Human PANC-1 pancreatic cancer cells: proteome over time and dose of PRLX-93936, with and without TRIM21

PANC-1 pancreatic cancer cells were treated with DMSO vehicle, with 500 nM PRLX-93936 for 2, 6 or 10 hours, or with 100 nM for 10 hours, and whole-cell proteomes were measured. PRLX-93936 is an experimental anticancer compound structurally related to the ferroptosis inducer erastin. Rather than acting like erastin, it appears in this study to work through the E3 ubiquitin ligase TRIM21, leading to loss of nuclear pore proteins. A TRIM21-deficient PANC-1 line was treated in parallel to test whether effects depend on TRIM21, a cytosolic E3 ubiquitin ligase best known for targeting antibody-coated intracellular pathogens.

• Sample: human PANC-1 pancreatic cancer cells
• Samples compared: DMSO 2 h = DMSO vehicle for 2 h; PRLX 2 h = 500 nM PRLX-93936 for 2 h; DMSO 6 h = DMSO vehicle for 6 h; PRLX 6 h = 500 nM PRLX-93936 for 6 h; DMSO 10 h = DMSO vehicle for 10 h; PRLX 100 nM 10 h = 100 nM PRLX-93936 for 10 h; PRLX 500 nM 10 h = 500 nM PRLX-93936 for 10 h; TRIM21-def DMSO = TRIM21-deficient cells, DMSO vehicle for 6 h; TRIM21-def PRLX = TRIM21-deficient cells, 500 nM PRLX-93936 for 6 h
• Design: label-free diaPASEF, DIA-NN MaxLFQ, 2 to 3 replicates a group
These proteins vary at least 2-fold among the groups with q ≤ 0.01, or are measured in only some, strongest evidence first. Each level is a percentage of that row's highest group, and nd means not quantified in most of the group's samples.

gene	DMSO 2 h	PRLX 2 h	DMSO 6 h	PRLX 6 h	DMSO 10 h	PRLX 100 nM 10 h	PRLX 500 nM 10 h	TRIM21-def DMSO	TRIM21-def PRLX
EID2	88	65	100	21	91	54	7	94	91
TRIM21	99	82	93	92	92	100	86	5	5
SPARC	79	100	53	42	80	83	79	11	11
NUP214	100	42	94	25	91	61	21	96	92
NUP88	100	51	97	35	95	69	24	92	94
GLE1	100	24	97	16	86	72	19	96	98
HYLS1	100	74	80	34	85	65	17	86	78
CCN1	18	32	13	42	17	16	100	18	16
ASS1	100	84	48	49	99	92	88	25	24
ALDH1L2	80	85	41	43	77	78	100	23	21
RBP1	66	67	30	24	100	49	49	10	9
ALDH2	76	78	42	47	67	70	100	28	31
PLAU	38	69	24	60	27	31	100	30	30
RGPD5	100	72	96	40	97	99	29	91	96
PCK2	78	80	42	42	67	76	100	32	33
ALDH5A1	70	79	49	54	68	74	100	30	29
LRRC58	62	59	93	66	80	69	31	99	100
FBXO5	100	63	80	39	70	62	24	86	82
IFIT2	94	82	73	67	96	100	88	34	32
FEM1A	95	88	97	54	96	92	26	100	90
SLC44A1	67	71	44	47	48	79	100	23	21
RANBP2	100	76	95	51	96	97	40	92	94
CRIPT	86	74	82	54	100	65	24	94	83
CEBPB	94	78	100	51	91	77	26	94	97
NUP35	100	48	93	32	82	74	28	97	91
CDC25B	100	78	90	54	67	83	28	92	83
CYREN	89	100	99	72	99	67	20	100	86
AGTPBP1	25	26	32	27	26	31	26	91	100
DERPC	81	70	95	60	83	65	30	98	100
CDCA7	81	85	71	37	82	100	26	71	73
CCN2	43	47	24	36	32	39	100	35	37
PTGFRN	72	76	50	55	61	68	100	32	23
ETS2	26	37	26	100	24	27	90	28	26
MMADHC	100	95	95	68	94	88	33	100	97
HAUS7	27	17	61	90	39	23	17	97	100
TNFAIP3	29	68	36	100	25	36	77	36	37
HSP90AA5P	30	23	89	100	23	26	22	90	83
THBS1	57	70	30	34	50	52	100	33	28
FNIP1	97	83	100	54	100	87	32	98	95
IER5	100	16	96	nd	98	77	nd	81	84
WLS	69	73	65	61	80	69	100	31	32
PECR	55	59	48	45	68	71	100	34	34
MCL1	96	93	92	29	100	68	23	88	85
ID1	100	71	79	40	81	74	34	84	82
OASL	86	85	75	73	100	96	97	28	33
ELOF1	79	100	39	26	88	87	70	29	24
TM7SF2	66	63	43	46	58	72	100	29	33
ALPG	83	84	43	43	92	70	100	35	36
TOB2	73	77	87	36	100	75	26	83	98
SMPD4	93	48	94	33	88	80	27	90	100
PLSCR1	75	68	100	94	68	53	23	92	85
LDLR	35	37	35	53	42	45	100	38	36
TUT1	100	87	87	52	82	92	37	95	92
AMD1	80	71	88	54	100	66	32	86	81
IRF1	32	100	16	79	65	20	34	19	22
UBE2C	100	87	94	73	97	83	42	91	90
AAAS	95	52	100	39	88	91	39	90	99
SERPINE1	67	76	42	56	39	49	100	51	52
FOXO3	87	73	83	69	86	76	39	100	92
PLIN2	69	100	60	27	nd	44	22	41	41
NFKBIA	34	100	40	89	52	20	52	34	33
SOCS6	24	44	94	42	100	41	8	56	54
ZNF428	84	86	32	43	74	100	82	32	27
ILRUN	68	57	100	59	84	66	25	85	81
ATL1	21	37	21	18	100	28	28	26	30
CKS2	85	77	90	66	100	74	40	96	90
NUP155	91	61	100	41	89	81	44	90	98
CES1	47	49	65	69	44	49	62	100	100
FAM83D	93	88	100	61	94	87	44	98	94
ALPP	88	77	43	58	85	90	100	37	44
STK17A	100	97	90	83	88	70	39	85	81
ADI1	54	47	95	100	66	59	42	87	85
STYX	39	33	44	39	31	43	26	100	49
CTBS	61	70	42	45	61	66	100	41	41
RRP36	98	82	95	60	100	94	47	94	93
SHROOM1	86	82	89	83	69	78	37	100	86
DROSHA	12	20	49	85	22	40	19	85	100
TUBAL3	41	57	99	100	53	28	37	82	95
PROSER3	86	79	88	78	73	67	32	100	86
HSD17B8	69	73	54	57	62	72	100	43	43
RND3	68	58	51	67	67	51	100	33	29
NUP62	100	69	88	58	86	76	43	97	91
GGA2	95	85	98	65	86	83	39	100	98
ZBED5	87	84	81	50	90	100	37	76	77
TTC31	100	98	97	76	93	86	40	95	100
HOXB8	85	79	100	64	80	72	38	98	99
ERRFI1	93	91	88	90	76	74	40	100	93
FMC1	59	76	55	63	63	63	100	44	47
AKIRIN2	100	89	98	56	98	96	43	100	99
GNL3L	46	61	43	65	41	65	100	48	48
CA2	56	50	70	77	47	52	37	100	90
MID1IP1	81	61	100	75	82	89	37	68	74
CALM1	66	69	88	100	53	41	29	100	95
RGPD8	92	75	95	42	100	95	51	91	94
ATP5MC2	69	73	92	52	67	81	35	92	100
CTSH	70	74	49	51	74	79	100	42	41
JUNB	94	100	76	53	79	73	38	68	71
IRS1	72	68	99	80	82	78	42	100	88
PALM	89	78	66	66	74	71	100	40	41
ADAMTS15	57	37	100	28	65	57	nd	93	97
ACOT9	66	69	57	61	67	76	100	46	50
TTC28	41	62	100	88	42	24	43	58	85
CPM	80	86	62	73	74	74	100	44	48
C14orf119	86	90	84	55	100	80	40	83	84
MCCC1	67	72	53	53	68	76	100	48	52
ADM	47	49	36	56	43	42	100	50	49
ASH1L	22	31	72	100	32	32	27	51	76
RNF146	77	81	90	85	82	76	42	100	98
IFIT3	71	67	62	63	100	80	73	37	29
IFIT1	97	79	82	72	95	100	79	27	44
RLIM	70	75	59	31	100	69	28	60	61
DECR2	63	65	59	55	66	70	100	45	49
NUP42	99	66	91	48	68	80	37	100	90
CBR4	76	78	58	60	69	83	100	45	46
MIIP	93	92	97	65	96	88	37	100	78
ACSF2	72	85	56	54	77	75	100	48	45
CKMT1A	78	77	57	61	68	81	100	43	42
TRPC4AP	75	65	100	42	76	88	33	71	96
FOXA2	87	78	100	78	95	83	41	83	89
RNASET2	72	95	49	49	79	65	100	47	43
PPIL2	90	90	94	66	91	100	49	88	94
GAA	72	84	54	53	73	70	100	46	43
RNF126	84	87	50	50	100	89	72	49	46
ZFP36	83	85	89	70	73	83	39	100	85
CLK1	52	71	44	66	50	89	100	43	44
HMGCR	85	82	45	62	88	94	100	51	51
MRPS18C	78	78	47	52	69	73	100	53	48
C4orf46	61	72	72	43	100	56	21	59	70
BCAM	79	83	60	68	76	82	100	42	38
HOXC8	62	60	98	50	68	66	25	100	97
PHTF2	51	69	44	66	55	52	100	29	49
ZFPL1	70	74	55	59	78	72	100	51	46
ZIC2	95	84	99	52	82	98	42	98	100
MACROD1	75	75	61	63	70	84	100	48	50
CSTB	76	64	98	100	62	60	42	97	84
KIF20B	82	93	79	54	82	100	47	92	91
ASPM	86	86	99	72	93	85	48	95	100
CDT1	40	60	41	93	45	60	100	46	45
ZC3H11A	44	54	43	55	40	70	100	47	46
PSRC1	100	84	93	88	90	92	34	98	95
GATA5	71	56	78	54	89	77	38	94	100
NUAK2	34	84	34	100	32	38	62	28	28
ARL4C	90	84	100	67	88	82	44	96	98
FHL1	90	86	48	50	100	92	87	86	80
ZFAND5	94	83	100	77	90	87	42	90	92
CYP27A1	73	67	54	54	68	74	100	25	33
RBIS	42	63	49	89	45	57	100	54	53
ICAM1	68	80	59	78	63	62	100	47	47
PJA2	88	82	98	82	91	87	43	100	92
GAL	70	88	46	64	50	58	100	59	41
ERF	69	65	84	77	75	87	41	100	91
CCDC137	91	100	76	57	80	99	40	90	83
PODXL	71	74	60	65	66	67	100	42	43
LIPA	65	67	53	47	71	77	100	42	48
SKA3	89	85	86	83	86	86	48	100	96
SIAE	65	71	56	57	76	66	100	46	48
HOXB6	73	70	88	64	82	95	45	100	98
IDUA	75	77	51	54	79	79	100	38	41
SLC25A22	67	70	58	57	69	73	100	49	54
ZNF330	86	89	50	53	100	85	78	52	47
CENPVL1	75	100	60	39	76	80	74	32	43
LIMS1	100	84	54	60	92	94	92	51	49
FAM222B	69	76	78	64	74	64	37	100	93
PANK3	92	76	98	87	100	77	47	89	92
TCEAL4	74	68	83	78	75	63	50	100	97
FAM76A	80	85	45	40	92	100	92	33	49
DAP	37	41	65	100	45	37	68	80	76
ACADS	68	70	60	62	64	80	100	49	50
RNF6	80	100	68	44	95	89	41	68	74
TGFB1I1	100	75	70	46	71	76	40	66	67
OTUB2	70	50	83	88	59	64	38	100	94
CLSPN	100	98	75	57	89	72	44	77	73
PAX2	91	93	80	65	100	86	42	93	83
UBASH3B	82	75	80	67	72	82	49	97	100
PIGX	67	67	57	58	70	68	100	50	40
MAD2L1BP	100	82	76	45	84	68	39	74	65
PROCR	77	85	49	56	94	100	95	57	54
APOE	63	66	54	69	65	73	100	49	53
HIKESHI	76	57	91	100	75	63	43	89	82
PPP1R15B	92	100	84	40	98	85	35	91	94
ETS1	71	74	49	91	51	66	100	48	48
BCKDHB	68	70	51	53	70	76	100	48	50
NOSIP	85	61	91	49	56	77	39	100	88
TAF7	97	89	94	68	80	71	48	100	95
TCEANC2	95	66	99	43	96	96	34	100	93
HMX3	80	100	89	51	86	79	38	56	73
SINHCAF	79	82	58	44	74	100	57	58	58
S100PBP	81	80	69	58	100	77	37	80	70
FOSL1	98	89	86	57	100	77	31	93	93
ACADSB	74	78	58	61	68	82	100	50	50
CUTA	78	88	86	89	24	40	58	100	94
ATF6B	93	76	91	46	89	76	47	92	100
GLRX	81	100	58	71	83	81	51	48	46
STING1	83	75	66	68	69	83	100	48	44
PLAUR	74	95	46	55	63	76	100	40	41
FOXC1	94	69	75	53	100	77	40	95	74
QPRT	98	74	82	79	100	84	79	42	43
INTS15	75	100	53	57	66	96	93	47	53
SCD	44	44	100	76	95	80	48	90	86
PDHA1	70	72	58	58	78	78	100	48	55
SYDE2	95	100	64	69	94	81	47	83	69
JUN	73	100	55	54	49	53	41	71	66
LGMN	63	77	45	50	64	73	100	54	51
PDZD11	60	82	87	100	96	47	34	70	95
CTSB	64	73	51	55	62	67	100	48	48
UGT8	42	48	52	39	nd	41	50	100	97
GPANK1	88	100	76	49	95	98	43	75	80
CD81	72	71	50	60	66	78	100	49	43
CCDC85B	78	74	100	82	75	61	47	100	93
PKIG	71	74	91	96	84	65	46	100	94
CDPF1	69	82	37	39	100	75	68	47	40
SUGCT	73	70	49	52	61	80	100	49	45
LACTB	66	73	50	56	72	74	100	54	59
R3HDM4	61	65	83	76	57	60	48	100	93
GLIPR1	32	30	73	100	34	32	39	56	97
FYTTD1	51	73	51	71	45	65	100	59	57
CNBP	82	78	45	47	100	79	84	50	45
NAT14	73	76	63	62	78	78	100	45	46
IRF2	95	74	91	80	79	81	48	100	91
PPP1R35	67	70	81	70	100	68	41	79	83
FAM43A	100	77	62	39	84	54	33	70	78
COL6A1	74	82	80	84	68	73	100	52	47
LNX2	91	88	90	62	100	89	48	90	91
MMAA	74	75	54	56	65	73	100	54	49
NAA11	75	81	53	30	100	79	52	72	92
PLIN4	91	100	67	64	80	77	73	45	47
VASN	100	83	79	41	86	77	36	93	77
PDP2	100	91	88	46	85	84	53	48	63
RHBDL2	97	100	86	86	81	77	95	44	49
CA13	68	62	71	79	61	62	48	100	93
CENPM	65	82	48	43	67	100	73	49	50
IRS2	60	53	62	76	60	65	36	100	85
PYCARD	65	56	81	100	50	55	28	55	60
CXXC5	90	85	81	58	75	100	45	96	84
ELF2	84	100	88	71	93	100	49	98	100
VGLL4	80	56	73	83	43	82	28	100	82
ANGPTL4	77	79	66	44	77	66	49	96	100
RIOK2	95	81	98	61	82	95	48	99	100
SLF2	78	94	76	54	84	100	43	76	77
CLYBL	67	88	63	59	68	65	100	44	52
LGALS3	76	70	91	100	66	57	48	78	67
FAM110A	100	80	96	79	99	85	47	82	92
CDC42EP2	100	94	85	73	77	82	48	75	74
MYL9	96	92	59	66	100	84	83	48	51
GTPBP6	66	74	54	63	62	76	100	44	49
UBE2B	70	80	88	72	100	72	45	91	81
TNFRSF10B	53	57	50	72	49	58	100	50	50
ORC6	88	62	91	71	79	85	50	98	100
APEX2	77	100	93	61	65	50	39	92	79
CTH	100	90	52	65	86	82	67	55	49
TCEAL1	72	59	80	68	67	63	45	100	87
PNMA1	77	68	100	46	83	48	50	69	79
SKIL	62	100	49	41	44	71	27	51	37
ABCA3	65	64	57	72	69	66	100	54	48
JRK	100	85	75	47	93	95	52	90	84
UPK1B	75	70	50	53	63	83	100	41	39
CABYR	85	67	76	55	68	74	39	100	86
VWA5A	95	69	100	89	76	88	69	46	47
HASPIN	73	81	70	48	77	100	46	71	76
NUDT1	53	73	100	89	73	54	41	89	87
GM2A	64	64	49	57	55	63	100	48	49
EIF2AK1	77	75	100	80	76	61	46	87	83
DEPDC1	100	88	82	43	77	91	43	72	72
HOXB9	92	78	85	66	100	72	42	85	84
GJC1	100	84	67	42	89	71	57	74	87
ZBTB9	68	56	52	28	100	73	52	52	62
TROAP	100	92	96	67	66	83	37	94	99
GTPBP2	82	100	97	73	99	90	45	95	88
NIPSNAP1	73	75	59	57	79	76	100	49	55
TSTD1	77	77	63	52	100	69	71	49	44
KHNYN	91	82	100	70	92	83	49	87	92
IPP	71	52	100	79	78	62	42	90	91
RBP7	78	70	62	55	100	67	57	44	47
ARHGEF39	63	90	92	81	84	98	32	89	100
PCLAF	95	84	89	69	82	70	45	100	93
DAZAP2	81	74	100	80	91	68	40	88	78
UBE2L3	65	58	88	93	69	62	49	100	83
USP11	68	30	53	46	36	100	82	78	54
TDG	53	47	46	71	78	73	100	54	63
NDC1	89	74	89	52	82	100	48	91	94
SOD2	77	87	84	100	35	39	58	68	68
IGSF3	63	55	58	70	82	72	100	52	43
CLGN	73	78	51	48	80	76	100	65	68
COL6A2	97	96	81	77	83	76	100	42	61
SPPL2A	64	82	50	57	61	62	100	62	50
POLI	49	62	84	77	64	57	41	70	100
FCGRT	75	72	67	63	74	90	100	43	46
HOXC9	87	92	95	70	95	100	46	94	98
FAM169A	75	100	60	65	94	84	98	48	55
CITED2	87	56	63	33	100	89	nd	76	94
NOL9	62	83	47	52	54	97	100	46	50
LYSMD1	89	93	96	96	95	70	45	100	76
ARID3B	73	76	77	78	74	75	41	100	99
MLF2	100	77	78	43	87	66	42	76	82
NFATC3	94	87	88	88	100	99	46	85	89
MYC	83	100	86	43	80	92	79	65	76
ZNF121	80	64	70	33	100	70	32	79	75
CDC42EP3	79	100	65	42	79	55	nd	50	53
TMEM102	77	55	81	79	64	75	47	99	100
GATD3B	63	71	55	59	66	58	100	52	49
TGIF1	84	79	96	67	93	100	49	90	95
MAML1	91	94	84	80	96	89	46	100	92
TBL1X	65	78	100	76	37	69	79	70	84
MARCHF6	84	76	58	42	100	86	80	50	55
IER3IP1	65	65	84	92	37	39	44	83	100
ZNF566	77	86	93	55	100	83	43	72	60
MARCKS	88	100	82	77	87	79	89	55	49
STEAP1	86	100	73	67	85	66	83	41	40
TSPO	75	80	66	61	76	75	100	47	56
MRPS33	54	58	55	61	36	65	100	54	43
CDKN2AIPNL	65	64	50	59	66	73	100	54	60
ONECUT3	85	85	100	56	71	66	48	98	100
ZBTB5	84	93	87	50	82	76	44	100	89
FADS2	60	49	100	81	75	90	58	69	76
LIPT2	55	100	86	58	73	85	73	33	62
MSRB2	88	100	63	60	73	77	95	56	50
FOSL2	100	97	72	51	73	72	46	80	77
CDC42EP4	70	71	91	62	100	62	42	76	74
C1QBP	70	76	56	55	74	65	100	48	46
SNAPC1	60	60	54	61	49	60	100	56	49
CD40	72	66	50	63	67	79	100	46	50
ZNF770	71	100	77	37	70	95	52	69	81
IFFO2	100	67	71	46	97	72	45	93	80
GGNBP2	100	71	83	67	60	80	38	86	78
CALD1	83	100	62	70	54	67	85	44	44
EFEMP1	86	69	50	50	76	79	100	61	58
ZNF740	61	78	100	81	80	93	41	87	69
COX7C	65	77	49	57	75	71	100	57	54
ID3	100	67	52	40	84	80	52	69	66
CDIPT	52	54	54	48	52	55	100	39	50
LRR1	92	100	85	50	79	93	48	77	80
TBC1D7	66	69	76	69	100	57	48	67	78
HES1	62	40	37	43	48	61	100	42	43
ZBTB33	86	87	86	67	94	98	47	100	98
HIGD2A	76	83	55	57	88	100	100	46	61
KLHL21	100	87	86	49	76	87	nd	89	84
AKIP1	89	76	93	72	79	83	49	98	100
GSDME	91	100	65	89	89	94	77	43	44
ALKBH6	71	74	88	96	61	83	40	84	100
KLHL26	59	74	70	59	100	79	39	75	72
FAM168A	73	61	75	80	65	68	49	100	85
DHTKD1	56	64	61	62	69	77	100	49	55
EHD3	58	59	72	100	53	40	47	92	81
PTPN21	77	86	77	98	37	74	83	100	75
RETREG2	45	78	67	95	61	73	100	68	63
TNFAIP1	81	100	65	63	72	70	40	73	75
ACTA1	42	85	73	60	100	59	66	50	62
CD9	76	79	54	59	79	76	100	53	47
HOXB4	78	100	73	55	79	66	43	89	85
NOP58	57	79	51	57	52	100	90	48	57
HSF2	98	78	100	43	94	72	61	99	98
HLA-B	68	78	60	72	75	70	100	42	52
SPIN1	90	73	75	54	60	100	42	90	79
PIP4P1	89	91	63	67	82	93	100	49	54
TSC22D2	93	80	83	76	80	81	49	100	89
TBC1D8B	54	58	75	60	47	60	50	94	100
KIAA1143	80	76	100	82	94	64	50	97	77
NET1	68	74	63	69	45	70	100	56	51
ZRSR2P1	63	72	58	60	86	90	100	48	53
FAM53C	97	81	91	66	67	78	40	100	85
CLN3	67	100	61	51	77	73	100	50	54
ENO3	86	100	99	100	44	66	63	95	99
GK	65	67	76	44	100	69	95	44	46
MAPKAPK5	74	76	88	80	100	70	46	81	82
GSKIP	66	76	61	49	100	73	49	51	57
LAS1L	63	70	53	52	50	100	80	52	49
IL13RA1	58	54	63	73	45	57	100	67	59
SS18	70	79	84	100	77	75	47	90	83
TRIM11	71	51	56	41	61	100	41	64	59
HGFAC	78	72	49	49	71	89	100	63	62
CTSA	71	67	50	52	49	83	100	55	51
LYZ	nd	100	61	nd	nd	nd	nd	44	nd
STMN1	71	74	95	89	97	57	47	100	91
IFITM3	44	51	78	87	100	69	67	54	65
URB1	57	76	53	61	52	97	100	48	64
UTP18	55	76	49	54	45	100	75	48	53
PKP2	74	100	82	81	78	79	81	52	47
TSPAN15	57	66	63	61	76	68	100	47	48
NDUFA6	64	81	57	54	97	66	100	47	49
AEN	89	93	80	42	99	100	63	72	69
RBM19	62	77	50	51	56	100	76	50	54
HOXC13	78	81	92	60	100	94	46	82	71
WDR3	58	76	52	57	54	100	91	50	61
EPM2AIP1	73	89	80	66	100	64	46	63	70
PATZ1	87	72	76	48	83	100	57	66	72
IFT25	69	59	85	92	71	58	49	100	99
SH3RF2	100	96	66	53	83	78	50	94	92
SUV39H2	58	83	54	45	61	100	99	45	53
PUDP	70	73	62	54	100	58	53	60	45
ETV3	88	100	72	62	63	95	46	78	86
RCL1	54	71	46	49	50	100	78	44	46
TNFRSF1A	72	73	59	50	100	84	46	62	73
ALDH6A1	74	93	58	70	45	82	100	66	65
COPRS	65	67	73	72	100	46	49	74	74
NOL10	56	80	53	56	55	100	81	49	62
ADGRG1	68	86	52	76	45	56	100	55	50
RMDN2	81	76	59	62	77	78	100	60	49
MYADM	76	79	92	100	45	59	62	78	78
TFPI	60	72	46	62	50	63	100	53	51
MPHOSPH9	79	84	85	76	68	85	49	100	87
CCHCR1	87	82	96	81	57	85	48	100	95
NR2C2AP	76	80	100	98	68	78	48	93	96
ZFP36L2	76	100	91	76	87	83	49	99	85
SPIN4	94	100	99	50	85	64	67	99	88
SESN2	81	87	100	95	76	81	50	80	89
ZMYND11	59	80	48	49	47	100	90	48	54
C1GALT1C1	55	55	55	51	100	48	60	64	60
ITGBL1	91	89	53	49	100	76	75	69	76
NRM	66	84	84	81	63	62	100	50	68
TNFRSF11A	76	89	90	54	88	68	50	100	83
TMEM9	76	56	69	82	49	76	100	91	73
SERPINB8	70	74	100	94	99	56	48	89	89

Nuclear pore proteins (NUP214, NUP88, NUP35, GLE1, RANBP2) fall with longer exposure and higher dose in parental cells but stay near vehicle levels in TRIM21-deficient cells, which themselves show very low TRIM21. The TRIM21-deficient line also has lower SPARC, ASS1 and RBP1 than parental cells regardless of treatment; this may reflect clonal differences as well as loss of TRIM21. The 10 h, 500 nM group shows raised CCN1, CCN2 and PLAU and a broad rise in mitochondrial and lysosomal proteins, which may partly reflect cytotoxic stress.